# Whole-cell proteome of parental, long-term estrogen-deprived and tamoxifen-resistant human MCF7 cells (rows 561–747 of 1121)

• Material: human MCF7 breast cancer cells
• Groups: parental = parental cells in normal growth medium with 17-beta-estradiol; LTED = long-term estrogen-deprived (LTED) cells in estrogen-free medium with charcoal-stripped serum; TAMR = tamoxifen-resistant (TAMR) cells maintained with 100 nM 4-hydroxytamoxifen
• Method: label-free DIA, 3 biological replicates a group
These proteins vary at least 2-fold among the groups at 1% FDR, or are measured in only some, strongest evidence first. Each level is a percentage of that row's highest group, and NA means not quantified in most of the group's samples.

• TJAP1; parental = 34, LTED = 100, TAMR = 70
• DPY19L1; parental = 40, LTED = 100, TAMR = 50
• NAT1; parental = 40, LTED = 100, TAMR = 38
• GSN; parental = 100, LTED = 64, TAMR = 34
• BCL3; parental = 38, LTED = 30, TAMR = 100
• OBSL1; parental = 30, LTED = 100, TAMR = 29
• ECSIT; parental = 100, LTED = 44, TAMR = 83
• ISYNA1; parental = 100, LTED = 69, TAMR = 44
• DKK1; parental = 21, LTED = 100, TAMR = 73
• SIDT2; parental = 36, LTED = 100, TAMR = 31
• TYMS; parental = 100, LTED = 80, TAMR = 40
• LAGE3; parental = 45, LTED = 100, TAMR = 73
• CLPTM1L; parental = 50, LTED = 47, TAMR = 100
• PPFIBP1; parental = 78, LTED = 100, TAMR = 42
• RELL1; parental = 63, LTED = 100, TAMR = 29
• MVK; parental = 46, LTED = 100, TAMR = 45
• CUL4B; parental = 47, LTED = 100, TAMR = 89
• RETREG1; parental = 30, LTED = 100, TAMR = 51
• LACTB; parental = 42, LTED = 100, TAMR = 56
• CUL7; parental = 31, LTED = 100, TAMR = 40
• CHURC1; parental = 100, LTED = 41, TAMR = 65
• AMPD2; parental = 100, LTED = 48, TAMR = 76
• ECE1; parental = 90, LTED = 44, TAMR = 100
• DCAKD; parental = 44, LTED = 100, TAMR = 70
• MYO6; parental = 45, LTED = 100, TAMR = 72
• NDRG1; parental = 39, LTED = 100, TAMR = 46
• HEXB; parental = 100, LTED = 44, TAMR = 79
• SEC24D; parental = 99, LTED = 100, TAMR = 42
• SNX8; parental = 100, LTED = 57, TAMR = 41
• CT83; parental = 52, LTED = 100, TAMR = 39
• H1-10; parental = 56, LTED = 100, TAMR = 34
• TWNK; parental = 100, LTED = 31, TAMR = 97
• IQGAP3; parental = 72, LTED = 100, TAMR = 43
• OSBPL1A; parental = 100, LTED = 66, TAMR = 41
• USP11; parental = 65, LTED = 100, TAMR = 39
• CARNMT1; parental = 100, LTED = 37, TAMR = 60
• NEDD4L; parental = 41, LTED = 100, TAMR = 80
• RMND1; parental = 54, LTED = 100, TAMR = 44
• GGCT; parental = 45, LTED = 100, TAMR = 54
• MRM3; parental = 100, LTED = 41, TAMR = 64
• SMARCA1; parental = 39, LTED = 100, TAMR = 44
• CHMP4C; parental = 49, LTED = 100, TAMR = 39
• TAOK3; parental = 45, LTED = 100, TAMR = 97
• OGDHL; parental = 100, LTED = NA, TAMR = 31
• ANXA3; parental = 41, LTED = 100, TAMR = 49
• CAMK2D; parental = 31, LTED = 100, TAMR = 77
• SMPD1; parental = 30, LTED = 100, TAMR = 84
• MON1B; parental = 47, LTED = 100, TAMR = 38
• PALLD; parental = 51, LTED = 41, TAMR = 100
• LHPP; parental = 53, LTED = 100, TAMR = 39
• MB; parental = 29, LTED = 41, TAMR = 100
• KHK; parental = 100, LTED = 38, TAMR = 42
• ING2; parental = 100, LTED = 39, TAMR = 87
• FAM241B; parental = 40, LTED = 100, TAMR = 59
• ARSB; parental = 100, LTED = 30, TAMR = 66
• PTMS; parental = 35, LTED = 38, TAMR = 100
• EPHA1; parental = 100, LTED = 83, TAMR = 31
• RAB8B; parental = 58, LTED = 100, TAMR = 45
• UBE3C; parental = 75, LTED = 44, TAMR = 100
• EPS8; parental = 100, LTED = 86, TAMR = 44
• MTCL2; parental = 100, LTED = 58, TAMR = 49
• RAB24; parental = 45, LTED = 100, TAMR = 60
• SQLE; parental = 47, LTED = 100, TAMR = 69
• ESYT1; parental = 80, LTED = 100, TAMR = 48
• HDGFL3; parental = 58, LTED = 100, TAMR = 38
• MTUS1; parental = NA, LTED = 27, TAMR = 100
• TSTD1; parental = 100, LTED = 74, TAMR = 36
• CPD; parental = 72, LTED = 41, TAMR = 100
• DDX47; parental = 100, LTED = 49, TAMR = 72
• PHKB; parental = 42, LTED = 77, TAMR = 100
• RTL8B; parental = 33, LTED = 100, TAMR = 56
• KIAA0513; parental = 30, LTED = 100, TAMR = 56
• ARHGAP18; parental = 40, LTED = 100, TAMR = 73
• PAWR; parental = 47, LTED = 100, TAMR = 62
• FKBP5; parental = 83, LTED = 48, TAMR = 100
• NUDT4B; parental = 32, LTED = 40, TAMR = 100
• GATAD2A; parental = 100, LTED = 43, TAMR = 98
• SDCBP; parental = 43, LTED = 100, TAMR = 84
• RTKN; parental = 100, LTED = 44, TAMR = 76
• IGSF8; parental = 100, LTED = 39, TAMR = 40
• MYH14; parental = 100, LTED = 60, TAMR = 46
• POMP; parental = 46, LTED = 100, TAMR = 64
• FOXP1; parental = 31, LTED = 73, TAMR = 100
• RABEPK; parental = 70, LTED = 44, TAMR = 100
• RWDD4; parental = 100, LTED = 45, TAMR = 95
• WDR44; parental = 48, LTED = 100, TAMR = 64
• RIOX2; parental = 92, LTED = 45, TAMR = 100
• FADS3; parental = 100, LTED = 59, TAMR = 28
• PNPT1; parental = 100, LTED = 49, TAMR = 72
• ALDH1B1; parental = 78, LTED = 49, TAMR = 100
• TCEAL1; parental = 40, LTED = 100, TAMR = 76
• STOML2; parental = 100, LTED = 49, TAMR = 86
• TFAP2A; parental = 34, LTED = 55, TAMR = 100
• ODR4; parental = 100, LTED = 49, TAMR = 86
• CTSL; parental = 43, LTED = 97, TAMR = 100
• RAD23B; parental = 71, LTED = 48, TAMR = 100
• IFI30; parental = 100, LTED = 36, TAMR = 36
• NANS; parental = 47, LTED = 46, TAMR = 100
• MAP6D1; parental = 100, LTED = 33, TAMR = 90
• ATG9A; parental = 59, LTED = 46, TAMR = 100
• AIFM2; parental = 44, LTED = 100, TAMR = 77
• NEIL2; parental = 100, LTED = 37, TAMR = 32
• IRF2; parental = 80, LTED = 42, TAMR = 100
• TRAPPC6B; parental = 49, LTED = 100, TAMR = 57
• EXOG; parental = 30, LTED = 100, TAMR = 37
• ITPR1; parental = NA, LTED = 100, TAMR = 35
• ITGB1; parental = 100, LTED = 45, TAMR = 70
• PRKAB1; parental = 45, LTED = 100, TAMR = 62
• SLC38A1; parental = 39, LTED = 100, TAMR = 65
• SLC44A1; parental = 45, LTED = 78, TAMR = 100
• CYP51A1; parental = 44, LTED = 100, TAMR = 41
• TFRC; parental = 96, LTED = 46, TAMR = 100
• TAX1BP1; parental = 25, LTED = 100, TAMR = 23
• DOHH; parental = 100, LTED = 35, TAMR = 86
• PIEZO1; parental = 84, LTED = 36, TAMR = 100
• CBR1; parental = 50, LTED = 100, TAMR = 62
• RFTN1; parental = NA, LTED = 100, TAMR = 34
• MICAL1; parental = NA, LTED = 100, TAMR = 30
• LMNA; parental = 100, LTED = 73, TAMR = 45
• GMIP; parental = 100, LTED = 38, TAMR = 54
• RBKS; parental = 41, LTED = 100, TAMR = 44
• ETFDH; parental = 58, LTED = 43, TAMR = 100
• NDRG4; parental = NA, LTED = 100, TAMR = 35
• VPS37B; parental = 43, LTED = 77, TAMR = 100
• PRKAA1; parental = 49, LTED = 100, TAMR = 64
• SRPK1; parental = 80, LTED = 46, TAMR = 100
• NOB1; parental = 87, LTED = 47, TAMR = 100
• FHOD1; parental = 100, LTED = 77, TAMR = 47
• WDR75; parental = 100, LTED = 36, TAMR = 58
• WDR43; parental = 100, LTED = 37, TAMR = 65
• PLEKHG2; parental = 53, LTED = 100, TAMR = 38
• MFSD10; parental = 29, LTED = 100, TAMR = 34
• NAT14; parental = 37, LTED = 100, TAMR = 37
• IRF6; parental = 98, LTED = 100, TAMR = 41
• RDH10; parental = 35, LTED = 25, TAMR = 100
• NR3C1; parental = 53, LTED = 100, TAMR = 42
• RAB32; parental = 46, LTED = 100, TAMR = 39
• VPS50; parental = 45, LTED = 100, TAMR = 50
• ERGIC1; parental = 39, LTED = 59, TAMR = 100
• KLC4; parental = 38, LTED = 86, TAMR = 100
• NUDT6; parental = 94, LTED = 100, TAMR = 40
• CALD1; parental = 100, LTED = NA, TAMR = 36
• SLC44A2; parental = 44, LTED = 100, TAMR = 89
• KCTD15; parental = 100, LTED = 56, TAMR = 42
• ZC3HAV1L; parental = 64, LTED = 100, TAMR = 49
• NAXD; parental = 38, LTED = 100, TAMR = 47
• ACOX3; parental = 45, LTED = 100, TAMR = 53
• PTRH1; parental = 74, LTED = 45, TAMR = 100
• ABCG2; parental = 45, LTED = 100, TAMR = 26
• C1QBP; parental = 100, LTED = 40, TAMR = 89
• SPATA20; parental = 37, LTED = 100, TAMR = 39
• SEC22B; parental = 50, LTED = 100, TAMR = 87
• GRTP1; parental = 27, LTED = 100, TAMR = NA
• QPCTL; parental = 41, LTED = 100, TAMR = 88
• SLC7A6; parental = 32, LTED = 39, TAMR = 100
• H1-0; parental = 59, LTED = 100, TAMR = 38
• SIVA1; parental = 41, LTED = 100, TAMR = 73
• SCARB1; parental = 94, LTED = 44, TAMR = 100
• SELENOO; parental = 100, LTED = 42, TAMR = 70
• SPTBN1; parental = 99, LTED = 100, TAMR = 50
• CHCHD2; parental = 78, LTED = 44, TAMR = 100
• THEM6; parental = 49, LTED = 73, TAMR = 100
• ATN1; parental = 51, LTED = 44, TAMR = 100
• H1-2; parental = 34, LTED = 100, TAMR = 53
• PBLD; parental = 35, LTED = 100, TAMR = 46
• PABIR2; parental = 35, LTED = 92, TAMR = 100
• CGREF1; parental = 100, LTED = 37, TAMR = 58
• RAB4B; parental = 49, LTED = 100, TAMR = 41
• UMAD1; parental = 42, LTED = 100, TAMR = 40
• MYBBP1A; parental = 100, LTED = 49, TAMR = 90
• HPCAL1; parental = 100, LTED = 64, TAMR = 47
• KDELR3; parental = 90, LTED = 100, TAMR = 27
• CD46; parental = 41, LTED = 42, TAMR = 100
• STC2; parental = 38, LTED = 100, TAMR = 57
• CAD; parental = 100, LTED = 83, TAMR = 44
• ATF7IP; parental = 100, LTED = 41, TAMR = 61
• CTSB; parental = 100, LTED = 43, TAMR = 51
• STX12; parental = 46, LTED = 100, TAMR = 82
• YBX3; parental = 100, LTED = 46, TAMR = 77
• HSD3B7; parental = 54, LTED = 100, TAMR = 39
• DOCK9; parental = 43, LTED = 66, TAMR = 100
• EEA1; parental = 67, LTED = 49, TAMR = 100
• CDH3; parental = NA, LTED = 29, TAMR = 100
• POLRMT; parental = 90, LTED = 49, TAMR = 100
• LRATD2; parental = 48, LTED = 61, TAMR = 100
• MPG; parental = 100, LTED = 75, TAMR = 50
• PPIF; parental = 82, LTED = 45, TAMR = 100